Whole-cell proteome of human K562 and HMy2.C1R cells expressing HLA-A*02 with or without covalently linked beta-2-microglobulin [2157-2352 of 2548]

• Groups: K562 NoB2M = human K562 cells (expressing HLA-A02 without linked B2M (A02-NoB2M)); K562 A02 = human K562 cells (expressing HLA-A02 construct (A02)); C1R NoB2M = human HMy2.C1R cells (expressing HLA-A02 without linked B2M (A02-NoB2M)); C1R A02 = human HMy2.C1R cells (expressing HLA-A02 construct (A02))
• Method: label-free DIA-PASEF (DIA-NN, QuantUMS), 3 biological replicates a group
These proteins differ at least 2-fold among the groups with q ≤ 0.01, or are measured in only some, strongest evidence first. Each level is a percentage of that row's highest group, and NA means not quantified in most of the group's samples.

• TNRC6A (Trinucleotide repeat-containing gene 6A protein)	K562 NoB2M = 67, K562 A02 = 46, C1R NoB2M = 72, C1R A02 = 100
• SLC26A2 (Sulfate transporter)	K562 NoB2M = 100, K562 A02 = 69, C1R NoB2M = 42, C1R A02 = 45
• MRPL33 (Large ribosomal subunit protein bL33m)	K562 NoB2M = 97, K562 A02 = 100, C1R NoB2M = 49, C1R A02 = 63
• OBI1 (ORC ubiquitin ligase 1)	K562 NoB2M = 49, K562 A02 = 53, C1R NoB2M = 62, C1R A02 = 100
• HINT3 (Adenosine 5'-monophosphoramidase HINT3)	K562 NoB2M = 85, K562 A02 = 100, C1R NoB2M = 54, C1R A02 = 43
• TUBA1C (Tubulin alpha-1C chain)	K562 NoB2M = 95, K562 A02 = 100, C1R NoB2M = 48, C1R A02 = 55
• CT47A1 (Cancer/testis antigen 47A)	K562 NoB2M = 43, K562 A02 = 100, C1R NoB2M = NA, C1R A02 = NA
• KDM6B (Lysine-specific demethylase 6B)	K562 NoB2M = 94, K562 A02 = 100, C1R NoB2M = NA, C1R A02 = 43
• YBEY (Endoribonuclease YbeY)	K562 NoB2M = 49, K562 A02 = 50, C1R NoB2M = 100, C1R A02 = 84
• UNC5B (Netrin receptor UNC5B)	K562 NoB2M = 51, K562 A02 = 100, C1R NoB2M = NA, C1R A02 = NA
• TMEM129 (E3 ubiquitin-protein ligase TM129)	K562 NoB2M = 100, K562 A02 = 47, C1R NoB2M = 86, C1R A02 = 65
• ERVK3-1 (Endogenous retrovirus group K3 member 1)	K562 NoB2M = 88, K562 A02 = 100, C1R NoB2M = 33, C1R A02 = 49
• THEMIS (Protein THEMIS)	K562 NoB2M = NA, K562 A02 = NA, C1R NoB2M = 54, C1R A02 = 100
• ASXL1 (Polycomb group protein ASXL1)	K562 NoB2M = 100, K562 A02 = 85, C1R NoB2M = 57, C1R A02 = 50
• SIRPA (Tyrosine-protein phosphatase non-receptor type substrate 1)	K562 NoB2M = 39, K562 A02 = NA, C1R NoB2M = 85, C1R A02 = 100
• MCM8 (DNA helicase MCM8)	K562 NoB2M = 69, K562 A02 = 36, C1R NoB2M = 44, C1R A02 = 100
• GPANK1 (G patch domain and ankyrin repeat-containing protein 1)	K562 NoB2M = 100, K562 A02 = 57, C1R NoB2M = NA, C1R A02 = 39
• SCARB1 (Scavenger receptor class B member 1)	K562 NoB2M = 100, K562 A02 = 47, C1R NoB2M = 88, C1R A02 = 99
• STX2 (Syntaxin-2)	K562 NoB2M = 100, K562 A02 = 72, C1R NoB2M = 42, C1R A02 = 48
• ZNF775 (Zinc finger protein 775)	K562 NoB2M = 92, K562 A02 = 100, C1R NoB2M = 47, C1R A02 = 51
• WASF1 (Actin-binding protein WASF1)	K562 NoB2M = 67, K562 A02 = 43, C1R NoB2M = 53, C1R A02 = 100
• ANKS6 (Ankyrin repeat and SAM domain-containing protein 6)	K562 NoB2M = 100, K562 A02 = 86, C1R NoB2M = 62, C1R A02 = 41
• POLR3K (DNA-directed RNA polymerase III subunit RPC10)	K562 NoB2M = 78, K562 A02 = 100, C1R NoB2M = 44, C1R A02 = 56
• FAM204A (Protein FAM204A)	K562 NoB2M = 34, K562 A02 = 30, C1R NoB2M = 80, C1R A02 = 100
• SLC39A1 (Zinc transporter ZIP1)	K562 NoB2M = 100, K562 A02 = 58, C1R NoB2M = 49, C1R A02 = 81
• SMIM7 (Small integral membrane protein 7)	K562 NoB2M = 60, K562 A02 = 42, C1R NoB2M = 100, C1R A02 = 84
• LYSMD1 (LysM and putative peptidoglycan-binding domain-containing protein 1)	K562 NoB2M = 100, K562 A02 = 95, C1R NoB2M = 56, C1R A02 = 48
• YIF1B (Protein YIF1B)	K562 NoB2M = 83, K562 A02 = 100, C1R NoB2M = 46, C1R A02 = 55
• STK16 (Serine/threonine-protein kinase 16)	K562 NoB2M = 42, K562 A02 = 58, C1R NoB2M = 100, C1R A02 = 76
• TMSB10 (Thymosin beta-10)	K562 NoB2M = 43, K562 A02 = 88, C1R NoB2M = 70, C1R A02 = 100
• CD320 (CD320 antigen)	K562 NoB2M = 60, K562 A02 = 30, C1R NoB2M = 87, C1R A02 = 100
• SPA17 (Sperm surface protein Sp17)	K562 NoB2M = 87, K562 A02 = 44, C1R NoB2M = 56, C1R A02 = 100
• GIMAP4 (GTPase IMAP family member 4)	K562 NoB2M = NA, K562 A02 = NA, C1R NoB2M = 100, C1R A02 = 49
• CCDC97 (Coiled-coil domain-containing protein 97)	K562 NoB2M = 49, K562 A02 = 52, C1R NoB2M = 100, C1R A02 = 82
• COA6 (Cytochrome c oxidase assembly factor 6 homolog)	K562 NoB2M = 100, K562 A02 = 99, C1R NoB2M = 58, C1R A02 = 50
• IFI44 (Interferon-induced protein 44)	K562 NoB2M = NA, K562 A02 = NA, C1R NoB2M = 48, C1R A02 = 100
• RAB2A (Ras-related protein Rab-2A)	K562 NoB2M = 88, K562 A02 = 100, C1R NoB2M = 51, C1R A02 = 48
• MTRFR (Mitochondrial translation release factor in rescue)	K562 NoB2M = 84, K562 A02 = 100, C1R NoB2M = 58, C1R A02 = 47
• SFN (14-3-3 protein sigma)	K562 NoB2M = 100, K562 A02 = 73, C1R NoB2M = 33, C1R A02 = 33
• RAD54L (DNA repair and recombination protein RAD54-like)	K562 NoB2M = 100, K562 A02 = 78, C1R NoB2M = 43, C1R A02 = 66
• TIMM17B (Mitochondrial import inner membrane translocase subunit Tim17-B)	K562 NoB2M = 100, K562 A02 = 62, C1R NoB2M = 48, C1R A02 = 52
• SLC15A4 (Solute carrier family 15 member 4)	K562 NoB2M = 59, K562 A02 = 35, C1R NoB2M = 100, C1R A02 = 70
• EXT2 (Exostosin-2)	K562 NoB2M = 100, K562 A02 = 60, C1R NoB2M = 52, C1R A02 = 50
• FZR1 (Fizzy-related protein homolog)	K562 NoB2M = 48, K562 A02 = 49, C1R NoB2M = 88, C1R A02 = 100
• MUTYH (Adenine DNA glycosylase)	K562 NoB2M = 58, K562 A02 = 48, C1R NoB2M = 85, C1R A02 = 100
• TIMM10 (Mitochondrial import inner membrane translocase subunit Tim10)	K562 NoB2M = 64, K562 A02 = 100, C1R NoB2M = 45, C1R A02 = 39
• SLAMF1 (Signaling lymphocytic activation molecule)	K562 NoB2M = NA, K562 A02 = NA, C1R NoB2M = 100, C1R A02 = 56
• EMC6 (ER membrane protein complex subunit 6)	K562 NoB2M = 100, K562 A02 = 88, C1R NoB2M = 50, C1R A02 = 39
• CCNL2 (Cyclin-L2)	K562 NoB2M = 81, K562 A02 = 48, C1R NoB2M = 84, C1R A02 = 100
• DPCD (Protein DPCD)	K562 NoB2M = 50, K562 A02 = 61, C1R NoB2M = 100, C1R A02 = 95
• FUOM (Fucose mutarotase)	K562 NoB2M = 100, K562 A02 = 72, C1R NoB2M = 57, C1R A02 = 47
• TBC1D12 (TBC1 domain family member 12)	K562 NoB2M = 39, K562 A02 = 41, C1R NoB2M = 100, C1R A02 = 93
• NIPA1 (Magnesium transporter NIPA1)	K562 NoB2M = 40, K562 A02 = 47, C1R NoB2M = 100, C1R A02 = 89
• RASSF4 (Ras association domain-containing protein 4)	K562 NoB2M = NA, K562 A02 = NA, C1R NoB2M = 100, C1R A02 = 69
• CNK3/IPCEF1 (CNK3/IPCEF1 fusion protein)	K562 NoB2M = 39, K562 A02 = 57, C1R NoB2M = 100, C1R A02 = 95
• KCTD10 (BTB/POZ domain-containing adapter for CUL3-mediated RhoA degradation protein 3)	K562 NoB2M = 60, K562 A02 = 48, C1R NoB2M = 100, C1R A02 = 96
• CBR4 (3-oxoacyl-[acyl-carrier-protein] reductase)	K562 NoB2M = 45, K562 A02 = 84, C1R NoB2M = 100, C1R A02 = 85
• XYLT2 (Xylosyltransferase 2)	K562 NoB2M = 53, K562 A02 = 49, C1R NoB2M = 100, C1R A02 = 72
• SLC20A2 (Sodium-dependent phosphate transporter 2)	K562 NoB2M = 100, K562 A02 = 83, C1R NoB2M = NA, C1R A02 = 39
• ACCS (1-aminocyclopropane-1-carboxylate synthase-like protein 1)	K562 NoB2M = 47, K562 A02 = 100, C1R NoB2M = NA, C1R A02 = NA
• SAV1 (Protein salvador homolog 1)	K562 NoB2M = 88, K562 A02 = 100, C1R NoB2M = 39, C1R A02 = NA
• IFT52 (Intraflagellar transport protein 52 homolog)	K562 NoB2M = 49, K562 A02 = 46, C1R NoB2M = 91, C1R A02 = 100
• GALM (Galactose mutarotase)	K562 NoB2M = 55, K562 A02 = 100, C1R NoB2M = NA, C1R A02 = NA
• GNG7 (Guanine nucleotide-binding protein G(I)/G(S)/G(O) subunit gamma-7)	K562 NoB2M = NA, K562 A02 = NA, C1R NoB2M = 100, C1R A02 = 53
• AHSP (Alpha-hemoglobin-stabilizing protein)	K562 NoB2M = 100, K562 A02 = 44, C1R NoB2M = NA, C1R A02 = NA
• IFI44L (Interferon-induced protein 44-like)	K562 NoB2M = NA, K562 A02 = NA, C1R NoB2M = 49, C1R A02 = 100
• AEBP2 (Zinc finger protein AEBP2)	K562 NoB2M = 55, K562 A02 = 48, C1R NoB2M = 71, C1R A02 = 100
• TLE4 (Transducin-like enhancer protein 4)	K562 NoB2M = 100, K562 A02 = 74, C1R NoB2M = 44, C1R A02 = NA
• ORC6 (Origin recognition complex subunit 6)	K562 NoB2M = 61, K562 A02 = 49, C1R NoB2M = 57, C1R A02 = 100
• PRXL2B (Prostamide/prostaglandin F synthase)	K562 NoB2M = 80, K562 A02 = 100, C1R NoB2M = 81, C1R A02 = 50
• HMGN2 (Non-histone chromosomal protein HMG-17)	K562 NoB2M = 78, K562 A02 = 100, C1R NoB2M = 44, C1R A02 = 48
• RAB27B (Ras-related protein Rab-27B)	K562 NoB2M = 44, K562 A02 = 100, C1R NoB2M = NA, C1R A02 = NA
• CTNNBIP1 (Beta-catenin-interacting protein 1)	K562 NoB2M = 100, K562 A02 = 92, C1R NoB2M = 48, C1R A02 = 54
• IL18 (Interleukin-18)	K562 NoB2M = 46, K562 A02 = 100, C1R NoB2M = NA, C1R A02 = NA
• CCDC28B (Coiled-coil domain-containing protein 28B)	K562 NoB2M = 47, K562 A02 = 55, C1R NoB2M = 100, C1R A02 = 83
• NET1 (Neuroepithelial cell-transforming gene 1 protein)	K562 NoB2M = 100, K562 A02 = 94, C1R NoB2M = 47, C1R A02 = 78
• DDX11L8 (Putative ATP-dependent DNA helicase DDX11-like protein 8)	K562 NoB2M = 67, K562 A02 = 45, C1R NoB2M = 69, C1R A02 = 100
• UGCG (Ceramide glucosyltransferase)	K562 NoB2M = 100, K562 A02 = 45, C1R NoB2M = 82, C1R A02 = 90
• RASGRP2 (RAS guanyl-releasing protein 2)	K562 NoB2M = 97, K562 A02 = 100, C1R NoB2M = 64, C1R A02 = 43
• ALKBH1 (Nucleic acid dioxygenase ALKBH1)	K562 NoB2M = 100, K562 A02 = 88, C1R NoB2M = 43, C1R A02 = 66
• PPP1R11 (E3 ubiquitin-protein ligase PPP1R11)	K562 NoB2M = 84, K562 A02 = 100, C1R NoB2M = 51, C1R A02 = 48
• DPAGT1 (UDP-N-acetylglucosamine--dolichyl-phosphate N-acetylglucosaminephosphotransferase)	K562 NoB2M = 48, K562 A02 = 46, C1R NoB2M = 100, C1R A02 = 65
• CBX6 (Chromobox protein homolog 6)	K562 NoB2M = 46, K562 A02 = 45, C1R NoB2M = 100, C1R A02 = 88
• CFLAR (CASP8 and FADD-like apoptosis regulator)	K562 NoB2M = 39, K562 A02 = 35, C1R NoB2M = 100, C1R A02 = 88
• BRF2 (Transcription factor IIIB 50 kDa subunit)	K562 NoB2M = 75, K562 A02 = 100, C1R NoB2M = 47, C1R A02 = 46
• JADE1 (Protein Jade-1)	K562 NoB2M = 100, K562 A02 = 78, C1R NoB2M = 42, C1R A02 = 51
• MRPL12 (Large ribosomal subunit protein bL12m)	K562 NoB2M = 71, K562 A02 = 100, C1R NoB2M = 41, C1R A02 = 53
• PDE8A (High affinity cAMP-specific and IBMX-insensitive 3',5'-cyclic phosphodiesterase 8A)	K562 NoB2M = 63, K562 A02 = 49, C1R NoB2M = 100, C1R A02 = 85
• CSPP1 (Centrosome and spindle pole-associated protein 1)	K562 NoB2M = 100, K562 A02 = 76, C1R NoB2M = 31, C1R A02 = 54
• SLC38A9 (Neutral amino acid transporter 9)	K562 NoB2M = 100, K562 A02 = 68, C1R NoB2M = 46, C1R A02 = 52
• TMEM143 (Transmembrane protein 143)	K562 NoB2M = 49, K562 A02 = 52, C1R NoB2M = 100, C1R A02 = 81
• C6orf89 (Bombesin receptor-activated protein C6orf89)	K562 NoB2M = 100, K562 A02 = 86, C1R NoB2M = 47, C1R A02 = 48
• ZNF813 (Zinc finger protein 813)	K562 NoB2M = 100, K562 A02 = 90, C1R NoB2M = NA, C1R A02 = 49
• DNAJC19 (Mitochondrial import inner membrane translocase subunit TIM14)	K562 NoB2M = 82, K562 A02 = 100, C1R NoB2M = 47, C1R A02 = 43
• TMEM115 (Transmembrane protein 115)	K562 NoB2M = 100, K562 A02 = 71, C1R NoB2M = 48, C1R A02 = 48
• HOMEZ (Homeobox and leucine zipper protein Homez)	K562 NoB2M = 98, K562 A02 = 100, C1R NoB2M = 49, C1R A02 = 47
• PTBP2 (Polypyrimidine tract-binding protein 2)	K562 NoB2M = 100, K562 A02 = 97, C1R NoB2M = 47, C1R A02 = 49
• BLZF1 (Golgin-45)	K562 NoB2M = 84, K562 A02 = 100, C1R NoB2M = NA, C1R A02 = 45
• ID3 (DNA-binding protein inhibitor ID-3)	K562 NoB2M = NA, K562 A02 = NA, C1R NoB2M = 45, C1R A02 = 100
• GGT1 (Glutathione hydrolase 1 proenzyme)	K562 NoB2M = 47, K562 A02 = 60, C1R NoB2M = 100, C1R A02 = 96
• CEP57L1 (Centrosomal protein CEP57L1)	K562 NoB2M = 100, K562 A02 = 97, C1R NoB2M = NA, C1R A02 = 48
• NAF1 (H/ACA ribonucleoprotein complex non-core subunit NAF1)	K562 NoB2M = 100, K562 A02 = 90, C1R NoB2M = 48, C1R A02 = 47
• HAGHL (Hydroxyacylglutathione hydrolase-like protein)	K562 NoB2M = 46, K562 A02 = 57, C1R NoB2M = 100, C1R A02 = 59
• ATG4C (Cysteine protease ATG4C)	K562 NoB2M = 84, K562 A02 = 100, C1R NoB2M = 46, C1R A02 = 55
• AGGF1 (Angiogenic factor with G patch and FHA domains 1)	K562 NoB2M = 74, K562 A02 = 47, C1R NoB2M = 69, C1R A02 = 100
• CEP164 (Centrosomal protein of 164 kDa)	K562 NoB2M = 47, K562 A02 = 55, C1R NoB2M = 82, C1R A02 = 100
• LRRC8B (Volume-regulated anion channel subunit LRRC8B)	K562 NoB2M = 99, K562 A02 = 100, C1R NoB2M = 52, C1R A02 = 48
• ARHGEF17 (Rho guanine nucleotide exchange factor 17)	K562 NoB2M = NA, K562 A02 = NA, C1R NoB2M = 100, C1R A02 = 45
• TIMM13 (Mitochondrial import inner membrane translocase subunit Tim13)	K562 NoB2M = 75, K562 A02 = 100, C1R NoB2M = 40, C1R A02 = 51
• NPRL2 (GATOR1 complex protein NPRL2)	K562 NoB2M = 51, K562 A02 = 47, C1R NoB2M = 100, C1R A02 = 92
• MSANTD4 (Myb/SANT-like DNA-binding domain-containing protein 4)	K562 NoB2M = NA, K562 A02 = 34, C1R NoB2M = 100, C1R A02 = 59
• RBBP8 (DNA endonuclease RBBP8)	K562 NoB2M = 62, K562 A02 = 47, C1R NoB2M = 68, C1R A02 = 100
• TMEM38A (Trimeric intracellular cation channel type A)	K562 NoB2M = NA, K562 A02 = NA, C1R NoB2M = 100, C1R A02 = 53
• SPRYD3 (SPRY domain-containing protein 3)	K562 NoB2M = 53, K562 A02 = 48, C1R NoB2M = 94, C1R A02 = 100
• RAB6B (Ras-related protein Rab-6B)	K562 NoB2M = 100, K562 A02 = 56, C1R NoB2M = NA, C1R A02 = NA
• FGD6 (FYVE, RhoGEF and PH domain-containing protein 6)	K562 NoB2M = NA, K562 A02 = 46, C1R NoB2M = 98, C1R A02 = 100
• SIGLEC6 (Sialic acid-binding Ig-like lectin 6)	K562 NoB2M = 37, K562 A02 = 100, C1R NoB2M = NA, C1R A02 = NA
• NPTN (Neuroplastin)	K562 NoB2M = 49, K562 A02 = 69, C1R NoB2M = 85, C1R A02 = 100
• MID1IP1 (Mid1-interacting protein 1)	K562 NoB2M = 100, K562 A02 = 72, C1R NoB2M = 50, C1R A02 = 50
• VANGL1 (Vang-like protein 1)	K562 NoB2M = 100, K562 A02 = 45, C1R NoB2M = 36, C1R A02 = 77
• PIGBOS1 (Protein PIGBOS1)	K562 NoB2M = 100, K562 A02 = 98, C1R NoB2M = 62, C1R A02 = 43
• CUL9 (Cullin-9)	K562 NoB2M = 49, K562 A02 = 85, C1R NoB2M = 95, C1R A02 = 100
• FAM111A (Serine protease FAM111A)	K562 NoB2M = 46, K562 A02 = NA, C1R NoB2M = 100, C1R A02 = 89
• SARAF (Store-operated calcium entry-associated regulatory factor)	K562 NoB2M = 100, K562 A02 = 55, C1R NoB2M = 36, C1R A02 = 44
• NUFIP1 (FMR1-interacting protein NUFIP1)	K562 NoB2M = 56, K562 A02 = 39, C1R NoB2M = 68, C1R A02 = 100
• SLC6A9 (Sodium- and chloride-dependent glycine transporter 1)	K562 NoB2M = 100, K562 A02 = 92, C1R NoB2M = 55, C1R A02 = 46
• ATF3 (Cyclic AMP-dependent transcription factor ATF-3)	K562 NoB2M = 54, K562 A02 = 100, C1R NoB2M = 66, C1R A02 = 49
• CHURC1 (Protein Churchill)	K562 NoB2M = 100, K562 A02 = 76, C1R NoB2M = 47, C1R A02 = 63
• TEX30 (Testis-expressed protein 30)	K562 NoB2M = 100, K562 A02 = 78, C1R NoB2M = 47, C1R A02 = 54
• IPMK (Inositol polyphosphate multikinase)	K562 NoB2M = 52, K562 A02 = 49, C1R NoB2M = 76, C1R A02 = 100
• SNAPC4 (snRNA-activating protein complex subunit 4)	K562 NoB2M = 56, K562 A02 = 48, C1R NoB2M = 75, C1R A02 = 100
• NCOA4 (Nuclear receptor coactivator 4)	K562 NoB2M = 69, K562 A02 = 100, C1R NoB2M = 36, C1R A02 = 94
• MCL1 (Induced myeloid leukemia cell differentiation protein Mcl-1)	K562 NoB2M = 100, K562 A02 = 48, C1R NoB2M = 62, C1R A02 = 67
• SKI (Ski oncogene)	K562 NoB2M = 100, K562 A02 = 47, C1R NoB2M = 51, C1R A02 = 43
• DYNC2I1 (Cytoplasmic dynein 2 intermediate chain 1)	K562 NoB2M = 100, K562 A02 = 63, C1R NoB2M = 36, C1R A02 = 53
• HMGA2 (High mobility group protein HMGI-C)	K562 NoB2M = NA, K562 A02 = NA, C1R NoB2M = 100, C1R A02 = 45
• MIER2 (Mesoderm induction early response protein 2)	K562 NoB2M = 97, K562 A02 = 100, C1R NoB2M = NA, C1R A02 = 40
• TYMP (Thymidine phosphorylase)	K562 NoB2M = NA, K562 A02 = NA, C1R NoB2M = 100, C1R A02 = 70
• CSRP2 (Cysteine and glycine-rich protein 2)	K562 NoB2M = 44, K562 A02 = 100, C1R NoB2M = NA, C1R A02 = NA
• ACBD7 (Acyl-CoA-binding domain-containing protein 7)	K562 NoB2M = 50, K562 A02 = 61, C1R NoB2M = 100, C1R A02 = 73
• ALDH16A1 (Aldehyde dehydrogenase family 16 member A1)	K562 NoB2M = 82, K562 A02 = 100, C1R NoB2M = 49, C1R A02 = 48
• GP1BB (Platelet glycoprotein Ib beta chain)	K562 NoB2M = 100, K562 A02 = 43, C1R NoB2M = NA, C1R A02 = NA
• TMEM62 (Transmembrane protein 62)	K562 NoB2M = 53, K562 A02 = 47, C1R NoB2M = 100, C1R A02 = 99
• SEPTIN1 (Septin-1)	K562 NoB2M = NA, K562 A02 = NA, C1R NoB2M = 100, C1R A02 = 63
• NT5E (5'-nucleotidase)	K562 NoB2M = NA, K562 A02 = NA, C1R NoB2M = 100, C1R A02 = 62
• ARSK (Arylsulfatase K)	K562 NoB2M = 61, K562 A02 = 100, C1R NoB2M = 47, C1R A02 = 49
• CARD8 (Caspase recruitment domain-containing protein 8)	K562 NoB2M = 49, K562 A02 = 58, C1R NoB2M = 100, C1R A02 = 95
• CDCA7 (Cell division cycle-associated protein 7)	K562 NoB2M = 82, K562 A02 = NA, C1R NoB2M = 49, C1R A02 = 100
• MAP1LC3B2/MAP1LC3B (Microtubule-associated protein 1 light chain 3 beta 2)	K562 NoB2M = 100, K562 A02 = 97, C1R NoB2M = 50, C1R A02 = 49
• TMEM242 (Transmembrane protein 242)	K562 NoB2M = 100, K562 A02 = 61, C1R NoB2M = 48, C1R A02 = 57
• MT-CO1 (Cytochrome c oxidase subunit 1)	K562 NoB2M = 49, K562 A02 = 62, C1R NoB2M = 100, C1R A02 = 96
• GAB1 (GRB2-associated-binding protein 1)	K562 NoB2M = 100, K562 A02 = 84, C1R NoB2M = 49, C1R A02 = 47
• RASGRP3 (Ras guanyl-releasing protein 3)	K562 NoB2M = NA, K562 A02 = NA, C1R NoB2M = 100, C1R A02 = 49
• ALDH1A1 (Aldehyde dehydrogenase 1A1)	K562 NoB2M = 60, K562 A02 = 100, C1R NoB2M = NA, C1R A02 = NA
• NUDT18 (8-oxo-dGDP phosphatase NUDT18)	K562 NoB2M = 48, K562 A02 = 61, C1R NoB2M = 100, C1R A02 = 59
• ZNF670 (Zinc finger protein 670)	K562 NoB2M = 39, K562 A02 = 62, C1R NoB2M = 100, C1R A02 = 92
• CTSO (Cathepsin O)	K562 NoB2M = NA, K562 A02 = NA, C1R NoB2M = 100, C1R A02 = 46
• C1GALT1 (Glycoprotein-N-acetylgalactosamine 3-beta-galactosyltransferase 1)	K562 NoB2M = 94, K562 A02 = 50, C1R NoB2M = 94, C1R A02 = 100
• UQCC3 (Ubiquinol-cytochrome-c reductase complex assembly factor 3)	K562 NoB2M = 89, K562 A02 = 100, C1R NoB2M = 41, C1R A02 = 42
• MEA1 (Male-enhanced antigen 1)	K562 NoB2M = 100, K562 A02 = 91, C1R NoB2M = 42, C1R A02 = 69
• PEDS1 (Plasmanylethanolamine desaturase 1)	K562 NoB2M = 100, K562 A02 = 69, C1R NoB2M = 55, C1R A02 = 50
• PRKCE (Protein kinase C epsilon type)	K562 NoB2M = NA, K562 A02 = 100, C1R NoB2M = 62, C1R A02 = 51
• HMGCR (3-hydroxy-3-methylglutaryl-coenzyme A reductase)	K562 NoB2M = 81, K562 A02 = 49, C1R NoB2M = 49, C1R A02 = 100
• USP1 (Ubiquitin carboxyl-terminal hydrolase 1)	K562 NoB2M = 100, K562 A02 = 50, C1R NoB2M = 48, C1R A02 = 96
• NNMT (Nicotinamide N-methyltransferase)	K562 NoB2M = 59, K562 A02 = 100, C1R NoB2M = NA, C1R A02 = NA
• FBXO5 (F-box only protein 5)	K562 NoB2M = 100, K562 A02 = 74, C1R NoB2M = 45, C1R A02 = 52
• MYO1G (Unconventional myosin-Ig)	K562 NoB2M = NA, K562 A02 = NA, C1R NoB2M = 100, C1R A02 = 62
• MRPL35 (Large ribosomal subunit protein bL35m)	K562 NoB2M = 55, K562 A02 = 100, C1R NoB2M = 42, C1R A02 = 48
• RFX7 (DNA-binding protein RFX7)	K562 NoB2M = 51, K562 A02 = 50, C1R NoB2M = 63, C1R A02 = 100
• PHF12 (PHD finger protein 12)	K562 NoB2M = 43, K562 A02 = 50, C1R NoB2M = 85, C1R A02 = 100
• S100P (Protein S100-P)	K562 NoB2M = 53, K562 A02 = 100, C1R NoB2M = NA, C1R A02 = NA
• DGCR2 (Integral membrane protein DGCR2/IDD)	K562 NoB2M = 100, K562 A02 = 63, C1R NoB2M = 46, C1R A02 = NA
• CLN5 (Bis(monoacylglycero)phosphate synthase CLN5)	K562 NoB2M = 63, K562 A02 = 49, C1R NoB2M = 74, C1R A02 = 100
• UPF3A (Regulator of nonsense transcripts 3A)	K562 NoB2M = 84, K562 A02 = 100, C1R NoB2M = 71, C1R A02 = 43
• HNRNPLL (Heterogeneous nuclear ribonucleoprotein L-like)	K562 NoB2M = 93, K562 A02 = 100, C1R NoB2M = 42, C1R A02 = 51
• ITPRIP (Inositol 1,4,5-trisphosphate receptor-interacting protein)	K562 NoB2M = 49, K562 A02 = 39, C1R NoB2M = 100, C1R A02 = 52
• ARV1 (Protein ARV1)	K562 NoB2M = 100, K562 A02 = 53, C1R NoB2M = 49, C1R A02 = 53
• POLR2L (DNA-directed RNA polymerases I, II, and III subunit RPABC5)	K562 NoB2M = 82, K562 A02 = 100, C1R NoB2M = 44, C1R A02 = 55
• TUBA3E (Tubulin alpha-3E chain)	K562 NoB2M = 48, K562 A02 = 100, C1R NoB2M = NA, C1R A02 = NA
• SLC35D1 (Nucleotide sugar transporter SLC35D1)	K562 NoB2M = 69, K562 A02 = 44, C1R NoB2M = 100, C1R A02 = 98
• TBC1D25 (TBC1 domain family member 25)	K562 NoB2M = 66, K562 A02 = 49, C1R NoB2M = 100, C1R A02 = 80
• GID4 (Glucose-induced degradation protein 4 homolog)	K562 NoB2M = 100, K562 A02 = 98, C1R NoB2M = 73, C1R A02 = 49
• CD47 (Leukocyte surface antigen CD47)	K562 NoB2M = 62, K562 A02 = 100, C1R NoB2M = 48, C1R A02 = 41
• GRN (Progranulin)	K562 NoB2M = 97, K562 A02 = 48, C1R NoB2M = 77, C1R A02 = 100
• MBD6 (Methyl-CpG-binding domain protein 6)	K562 NoB2M = 100, K562 A02 = 99, C1R NoB2M = NA, C1R A02 = 40
• EPS8L2 (Epidermal growth factor receptor kinase substrate 8-like protein 2)	K562 NoB2M = 79, K562 A02 = 100, C1R NoB2M = 100, C1R A02 = 46
• EXT1 (Exostosin-1)	K562 NoB2M = 58, K562 A02 = 49, C1R NoB2M = 94, C1R A02 = 100
• AXIN1 (Axin-1)	K562 NoB2M = 100, K562 A02 = 90, C1R NoB2M = 45, C1R A02 = NA
• KAT6A (Histone acetyltransferase KAT6A)	K562 NoB2M = 100, K562 A02 = 75, C1R NoB2M = 44, C1R A02 = 55
• KLHL12 (Kelch-like protein 12)	K562 NoB2M = 76, K562 A02 = 50, C1R NoB2M = 94, C1R A02 = 100
• SDSL (Serine dehydratase-like)	K562 NoB2M = 60, K562 A02 = 100, C1R NoB2M = NA, C1R A02 = NA
• HLA-DQA1 (HLA class II histocompatibility antigen, DQ alpha 1 chain)	K562 NoB2M = NA, K562 A02 = NA, C1R NoB2M = 100, C1R A02 = 64
• FNTA (Protein farnesyltransferase/geranylgeranyltransferase type-1 subunit alpha)	K562 NoB2M = 83, K562 A02 = 100, C1R NoB2M = 49, C1R A02 = 50
• LILRB1 (Leukocyte immunoglobulin-like receptor subfamily B member 1)	K562 NoB2M = NA, K562 A02 = NA, C1R NoB2M = 100, C1R A02 = 66
• PTGFRN (Prostaglandin F2 receptor negative regulator)	K562 NoB2M = 62, K562 A02 = 100, C1R NoB2M = NA, C1R A02 = NA
• BLOC1S1 (Biogenesis of lysosome-related organelles complex 1 subunit 1)	K562 NoB2M = 68, K562 A02 = 100, C1R NoB2M = 49, C1R A02 = 48